**Protein levels in human Caco-2 cells left untreated, exposed to DSS, or exposed to a TNF-alpha-containing cytokine mix**

Caco-2 is a human colorectal adenocarcinoma cell line often used as a model of intestinal epithelium. Here the cells were either left untreated or exposed to one of two inflammatory stimuli. The first is dextran sulfate sodium (DSS), a sulfated polysaccharide that causes colitis when given to mice in drinking water. The second is a cytokine mixture built around tumour necrosis factor alpha, whose full composition is not stated.

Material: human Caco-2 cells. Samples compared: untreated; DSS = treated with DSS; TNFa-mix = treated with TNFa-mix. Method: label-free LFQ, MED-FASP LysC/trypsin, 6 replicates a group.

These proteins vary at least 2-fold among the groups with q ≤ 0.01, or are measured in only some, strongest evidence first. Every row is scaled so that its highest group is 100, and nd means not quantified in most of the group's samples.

| gene | name | untreated | DSS | TNFa-mix |
| --- | --- | --- | --- | --- |
| NOS2 | Nitric oxide synthase, inducible | <1 | <1 | 100 |
| TAP1 | Antigen peptide transporter 1 | <1 | <1 | 100 |
| GBP1 | Guanylate-binding protein 1 | 1 | 3 | 100 |
| ICAM1 | Intercellular adhesion molecule 1 | 3 | 3 | 100 |
| TAP2 | Antigen peptide transporter 2 | 2 | <1 | 100 |
| WARS1 | Tryptophan--tRNA ligase, cytoplasmic | 2 | 3 | 100 |
| APOL2 | Apolipoprotein L2 | 1 | 2 | 100 |
| HELZ2 | 3'-5' exoribonuclease HELZ2 | <1 | <1 | 100 |
| CFB | Complement factor B | 3 | 3 | 100 |
| JAG1 | Protein jagged-1 | 3 | 9 | 100 |
| TRIM15 | E3 ubiquitin-protein ligase TRIM15 | 4 | 3 | 100 |
| GBP2 | Guanylate-binding protein 2 | 10 | 11 | 100 |
| CEACAM5 | Cell adhesion molecule CEACAM5 | 4 | 7 | 100 |
| STAT1 | Signal transducer and activator of transcription 1-alpha/beta | 18 | 15 | 100 |
| IFIT3 | Interferon-induced protein with tetratricopeptide repeats 3 | 3 | nd | 100 |
| CD74 | HLA class II histocompatibility antigen gamma chain | 19 | 13 | 100 |
| HLA-E | HLA class I histocompatibility antigen, alpha chain E | nd | 3 | 100 |
| PSMB10 | Proteasome subunit beta type-10 | 5 | 7 | 100 |
| OAS1 | 2'-5'-oligoadenylate synthase 1 | 7 | 9 | 100 |
| IFIH1 | Interferon-induced helicase C domain-containing protein 1 | nd | 3 | 100 |
| B2M | Beta-2-microglobulin | 6 | 7 | 100 |
| IFNGR1 | Interferon gamma receptor 1 | 9 | 10 | 100 |
| HLA-B | HLA class I histocompatibility antigen, B alpha chain | nd | 7 | 100 |
| HLA-A | HLA class I histocompatibility antigen, A alpha chain | 18 | 19 | 100 |
| PARP14 | Protein mono-ADP-ribosyltransferase PARP14 | 10 | 7 | 100 |
| TAPBP | Tapasin | 17 | 15 | 100 |
| CTSS | Cathepsin S | 10 | 10 | 100 |
| LAP3 | Cytosol aminopeptidase | 23 | 23 | 100 |
| TNFAIP3 | Tumor necrosis factor alpha-induced protein 3 | 9 | 9 | 100 |
| YBX3 | Y-box-binding protein 3 | 29 | 15 | 100 |
| LAMC2 | Laminin subunit gamma-2 | 21 | 22 | 100 |
| DDX21 | Nucleolar RNA helicase 2 | 25 | 24 | 100 |
| ZNFX1 | NFX1-type zinc finger-containing protein 1 | 11 | 9 | 100 |
| HLA-C | HLA class I histocompatibility antigen, C alpha chain | 19 | 15 | 100 |
| NFKB2 | Nuclear factor NF-kappa-B p100 subunit | 25 | 18 | 100 |
| TNFSF10 | Tumor necrosis factor ligand superfamily member 10 | 9 | 9 | 100 |
| TNIP1 | TNFAIP3-interacting protein 1 | 11 | 16 | 100 |
| OAS3 | 2'-5'-oligoadenylate synthase 3 | 8 | 10 | 100 |
| TRAFD1 | TRAF-type zinc finger domain-containing protein 1 | 17 | 16 | 100 |
| KYNU | Kynureninase | 13 | 16 | 100 |
| PSMB9 | Proteasome subunit beta type-9 | 13 | 13 | 100 |
| SAMHD1 | Deoxynucleoside triphosphate triphosphohydrolase SAMHD1 | 27 | 21 | 100 |
| ISG20 | Interferon-stimulated gene 20 kDa protein | nd | 5 | 100 |
| SOD2 | Superoxide dismutase [Mn], mitochondrial | 28 | 27 | 100 |
| ISG15 | Ubiquitin-like protein ISG15 | 26 | 21 | 100 |
| NAMPT | Nicotinamide phosphoribosyltransferase | 32 | 40 | 100 |
| ITGA6 | Integrin alpha-6 | 29 | 27 | 100 |
| DTX3L | E3 ubiquitin-protein ligase DTX3L | 27 | 23 | 100 |
| SDC1 | Syndecan-1 | 100 | 90 | 19 |
| PLSCR1 | Phospholipid scramblase 1 | 17 | 28 | 100 |
| TGM2 | Protein-glutamine gamma-glutamyltransferase 2 | 33 | 37 | 100 |
| RIGI | Antiviral innate immune response receptor RIG-I | 21 | 20 | 100 |
| RFLNA | Refilin-A | 100 | 92 | 29 |
| RNF213 | E3 ubiquitin-protein ligase RNF213 | 37 | 34 | 100 |
| NES | Nestin | 15 | nd | 100 |
| CLIC5 | Chloride intracellular channel protein 5 | 29 | 18 | 100 |
| LAMB3 | Laminin subunit beta-3 | 37 | 37 | 100 |
| SLCO2B1 | Solute carrier organic anion transporter family member 2B1 | 91 | 100 | 32 |
| SRXN1 | Sulfiredoxin-1 | 40 | 25 | 100 |
| NMI | N-myc-interactor | 35 | 26 | 100 |
| CEACAM1 | Cell adhesion molecule CEACAM1 | 33 | 33 | 100 |
| SDC4 | Syndecan-4 | 39 | 35 | 100 |
| EHD4 | EH domain-containing protein 4 | 41 | 40 | 100 |
| LRP10 | Low-density lipoprotein receptor-related protein 10 | 14 | 15 | 100 |
| STAT3 | Signal transducer and activator of transcription 3 | 40 | 38 | 100 |
| PDCD4 | Programmed cell death protein 4 | 100 | 97 | 39 |
| SQSTM1 | Sequestosome-1 | 36 | 37 | 100 |
| IFI35 | Interferon-induced 35 kDa protein | 37 | 33 | 100 |
| S100A14 | Protein S100-A14 | 20 | 7 | 100 |
| LDLR | Low-density lipoprotein receptor | nd | 15 | 100 |
| KIF20A | Kinesin-like protein KIF20A | 100 | 73 | 27 |
| ERBB3 | Receptor tyrosine-protein kinase erbB-3 | 100 | 96 | 41 |
| PML | Protein PML | 49 | 40 | 100 |
| IRF9 | Interferon regulatory factor 9 | 31 | 22 | 100 |
| SHROOM1 | Protein Shroom1 | 56 | 43 | 100 |
| YRDC | Threonylcarbamoyl-AMP synthase | 31 | 30 | 100 |
| MALSU1 | Mitochondrial assembly of ribosomal large subunit protein 1 | 43 | 22 | 100 |
| CYP1A1 | Cytochrome P450 1A1 | 100 | 89 | 20 |
| PEG10 | Retrotransposon-derived protein PEG10 | 100 | 93 | 33 |
| CASP4 | Caspase-4 | 43 | 45 | 100 |
| SORL1 | Sortilin-related receptor | 100 | 85 | 37 |
| SDCBP | Syntenin-1 | 32 | 41 | 100 |
| MAP1LC3B/MAP1LC3B2/MAP1LC3A | Microtubule-associated protein 1 light chain 3 beta | 25 | 29 | 100 |
| NUB1 | NEDD8 ultimate buster 1 | 44 | 33 | 100 |
| SQOR | Sulfide:quinone oxidoreductase, mitochondrial | 47 | 44 | 100 |
| DNAJC7 | DnaJ homolog subfamily C member 7 | 57 | 39 | 100 |
| NIFK | MKI67 FHA domain-interacting nucleolar phosphoprotein | 54 | 43 | 100 |
| TOP1 | DNA topoisomerase 1 | 47 | 59 | 100 |
| LTV1 | Protein LTV1 homolog | 36 | 29 | 100 |
| CASP10 | Caspase-10 | nd | 18 | 100 |
| PPA1 | Inorganic pyrophosphatase | 48 | 49 | 100 |
| FAT1 | Protocadherin Fat 1 | 34 | 35 | 100 |
| PARP9 | Protein mono-ADP-ribosyltransferase PARP9 | 35 | 42 | 100 |
| RPL34 | Large ribosomal subunit protein eL34 | 50 | 100 | 19 |
| COBL | Protein cordon-bleu | 91 | 100 | 34 |
| HPGD | 15-hydroxyprostaglandin dehydrogenase [NAD(+)] | 100 | 66 | 32 |
| PTPRF | Receptor-type tyrosine-protein phosphatase F | 100 | 87 | 37 |
| CAPRIN1 | Caprin-1 | 55 | 47 | 100 |
| CCDC86 | Coiled-coil domain-containing protein 86 | 21 | 42 | 100 |
| LRP2 | Low-density lipoprotein receptor-related protein 2 | 100 | 83 | 47 |
| PPP2R1B | Serine/threonine-protein phosphatase 2A 65 kDa regulatory subunit A beta isoform | 47 | 47 | 100 |
| GNL2 | Nucleolar GTP-binding protein 2 | 44 | 48 | 100 |
| WDR74 | WD repeat-containing protein 74 | 44 | 35 | 100 |
| EFNA1 | Ephrin-A1 | 72 | 100 | 37 |
| NDUFS1 | NADH-ubiquinone oxidoreductase 75 kDa subunit, mitochondrial | 95 | 100 | 48 |
| S100A11 | Protein S100-A11 | 43 | 44 | 100 |
| LRP1 | Prolow-density lipoprotein receptor-related protein 1 | 100 | 89 | 45 |
| HIP1R | Huntingtin-interacting protein 1-related protein | 49 | 46 | 100 |
| ABCF2 | ATP-binding cassette sub-family F member 2 | 50 | 47 | 100 |
| CEBPB | CCAAT/enhancer-binding protein beta | 52 | 41 | 100 |
| APP | Amyloid-beta precursor protein | 60 | 44 | 100 |
| MUC13 | Mucin-13 | 45 | 53 | 100 |
| PROCR | Endothelial protein C receptor | 29 | 32 | 100 |
| FKBP4 | Peptidyl-prolyl cis-trans isomerase FKBP4 | 51 | 45 | 100 |
| LGALS8 | Galectin-8 | 53 | 43 | 100 |
| DNTTIP2 | Deoxynucleotidyltransferase terminal-interacting protein 2 | 36 | 65 | 100 |
| BCL9L | B-cell CLL/lymphoma 9-like protein | 56 | 40 | 100 |
| CYP51A1 | Lanosterol 14-alpha demethylase | 66 | 100 | 32 |
| NDFIP1 | NEDD4 family-interacting protein 1 | 47 | 37 | 100 |
| SOAT1 | Sterol O-acyltransferase 1 | 24 | 33 | 100 |
| CYP2W1 | Cytochrome P450 2W1 | 93 | 100 | 39 |
| SOWAHA | Ankyrin repeat domain-containing protein SOWAHA | 100 | 74 | 41 |
| CLRN3 | Clarin-3 | 100 | 50 | 42 |
| INPP5F | Phosphatidylinositide phosphatase SAC2 | 100 | 28 | 72 |
| POLR1A | DNA-directed RNA polymerase I subunit RPA1 | 54 | 43 | 100 |
| TACC1 | Transforming acidic coiled-coil-containing protein 1 | 39 | 60 | 100 |
| SCO2 | Protein SCO2 homolog, mitochondrial | 60 | 37 | 100 |
| GATA6 | Transcription factor GATA-6 | 100 | 85 | 47 |
| ARPC1B | Actin-related protein 2/3 complex subunit 1B | 79 | 100 | 33 |
| SGSH | N-sulphoglucosamine sulphohydrolase | 100 | 38 | 96 |
| HAVCR1 | Hepatitis A virus cellular receptor 1 | 69 | 100 | 32 |
| SP100 | Nuclear autoantigen Sp-100 | 58 | 49 | 100 |
| RPL37A | Large ribosomal subunit protein eL43 | 43 | 100 | 46 |
| KPNA2 | Importin subunit alpha-1 | 65 | 48 | 100 |
| MCRIP1 | Mapk-regulated corepressor-interacting protein 1 | nd | 100 | 40 |
| NIP7 | 60S ribosome subunit biogenesis protein NIP7 homolog | 48 | 34 | 100 |
| DDX51 | ATP-dependent RNA helicase DDX51 | 67 | 40 | 100 |
| QPCTL | Glutaminyl-peptide cyclotransferase-like protein | 65 | 100 | 34 |
| TSR1 | Pre-rRNA-processing protein TSR1 homolog | 45 | 30 | 100 |
| CXCL16 | C-X-C motif chemokine 16 | 37 | 40 | 100 |
| KCTD5 | BTB/POZ domain-containing protein KCTD5 | 53 | 36 | 100 |
| TRIP12 | E3 ubiquitin-protein ligase TRIP12 | 61 | 41 | 100 |
| MGAT1 | Alpha-1,3-mannosyl-glycoprotein 2-beta-N-acetylglucosaminyltransferase | 59 | 48 | 100 |
| COQ8A | Atypical kinase COQ8A, mitochondrial | 100 | 90 | 40 |
| UGT2A1 | UDP-glucuronosyltransferase 2A1 | 100 | 95 | 39 |
| ARL5B | ADP-ribosylation factor-like protein 5B | 37 | 48 | 100 |
| BTAF1 | TATA-binding protein-associated factor 172 | 49 | 49 | 100 |
| WDR77 | Methylosome protein WDR77 | 96 | 48 | 100 |
| AJUBA | LIM domain-containing protein ajuba | 98 | 100 | 44 |
| METTL17 | Ribosome assembly protein METTL17, mitochondrial | 82 | 100 | 38 |
| ATG9A | Autophagy-related protein 9A | 100 | 85 | 50 |
| BNIP3 | BCL2/adenovirus E1B 19 kDa protein-interacting protein 3 | 80 | 100 | 43 |
| QKI | KH domain-containing RNA-binding protein QKI | nd | 40 | 100 |
| CTNNA2 | Catenin alpha-2 | 100 | 42 | 89 |
| FOXA1 | Hepatocyte nuclear factor 3-alpha | 100 | 69 | 49 |
| PQBP1 | Polyglutamine-binding protein 1 | 68 | 48 | 100 |
| PSMB8 | Proteasome subunit beta type-8 | 38 | 54 | 100 |
| S100A1 | Protein S100-A1 | nd | 100 | 31 |
| CASP3 | Caspase-3 | 49 | 39 | 100 |
| MAP7D1 | MAP7 domain-containing protein 1 | 35 | 49 | 100 |
| SLC66A3 | Solute carrier family 66 member 3 | 37 | 100 | nd |
| SRFBP1 | Serum response factor-binding protein 1 | 49 | 59 | 100 |
| SHFL | Shiftless antiviral inhibitor of ribosomal frameshifting protein | 75 | 32 | 100 |
| ANKLE2 | Ankyrin repeat and LEM domain-containing protein 2 | 62 | 35 | 100 |
| PSME3 | Proteasome activator complex subunit 3 | 45 | 44 | 100 |
| BNIP3L | BCL2/adenovirus E1B 19 kDa protein-interacting protein 3-like | 100 | 65 | 39 |
| HEATR1 | HEAT repeat-containing protein 1 | 63 | 49 | 100 |
| ELL | RNA polymerase II elongation factor ELL | 62 | 41 | 100 |
| OGT | UDP-N-acetylglucosamine--peptide N-acetylglucosaminyltransferase 110 kDa subunit | 56 | 42 | 100 |
| AMOTL2 | Angiomotin-like protein 2 | 40 | 56 | 100 |
| CROT | Peroxisomal carnitine O-octanoyltransferase | 78 | 100 | 34 |
| TMPRSS6 | Transmembrane protease serine 6 | 100 | 56 | 40 |
| ARFIP2 | Arfaptin-2 | 65 | 39 | 100 |
| TYRO3 | Tyrosine-protein kinase receptor TYRO3 | 97 | 100 | 49 |
| RNF123 | E3 ubiquitin-protein ligase RNF123 | 100 | 100 | 41 |
| RPS16 | Small ribosomal subunit protein uS9 | 52 | 100 | 43 |
| NCDN | Neurochondrin | 86 | 45 | 100 |
| TRAF2 | TNF receptor-associated factor 2 | 100 | 77 | 50 |
| GSTA4 | Glutathione S-transferase A4 | 38 | 100 | 41 |
| SH3GLB1 | Endophilin-B1 | 54 | 46 | 100 |
| TPX2 | Targeting protein for Xklp2 | 100 | 69 | 45 |
| ZBTB7B | Zinc finger and BTB domain-containing protein 7B | 39 | nd | 100 |
| ITPKC | Inositol-trisphosphate 3-kinase C | 50 | 47 | 100 |
| CD99 | CD99 antigen | 100 | 44 | 85 |
| SEC16B | Protein transport protein Sec16B | 57 | 43 | 100 |
| NR2F2 | COUP transcription factor 2 | 77 | 100 | 47 |
| NOL10 | Nucleolar protein 10 | 46 | 60 | 100 |
| RRAGB/RRAGA | Ras-related GTP-binding protein B | 66 | 100 | 48 |
| ESF1 | ESF1 homolog | 64 | 49 | 100 |
| IRGQ | Immunity-related GTPase family Q protein | 54 | 48 | 100 |
| CHDH | Choline dehydrogenase, mitochondrial | 72 | 100 | 44 |
| RDH10 | Retinol dehydrogenase 10 | 100 | 99 | 47 |
| FRS2 | Fibroblast growth factor receptor substrate 2 | 71 | 45 | 100 |
| PEA15 | Astrocytic phosphoprotein PEA-15 | 60 | 45 | 100 |
| RAB8A | Ras-related protein Rab-8A | 77 | 48 | 100 |
| NMD3 | 60S ribosomal export protein NMD3 | 57 | 49 | 100 |
| GPN1 | GPN-loop GTPase 1 | 54 | 48 | 100 |
| HGD | Homogentisate 1,2-dioxygenase | 83 | 100 | 48 |
| AKT1/AKT3 | RAC-alpha serine/threonine-protein kinase | 100 | 48 | 88 |
| DDX54 | ATP-dependent RNA helicase DDX54 | 72 | 50 | 100 |

Rows that peak in the cytokine-mix group form a classic interferon-stimulated and inflammatory programme: antigen processing and presentation (TAP1, TAP2, tapasin, PSMB8, PSMB10, B2M, HLA class I, CD74), guanylate-binding proteins, STAT1 and antiviral sensors, with NOS2 and TAP1 barely measurable in the other two groups. Such a strong interferon-type signature may mean the mix contains interferon-gamma, although its components are not listed. DSS-treated cells sit close to untreated cells for most of these proteins.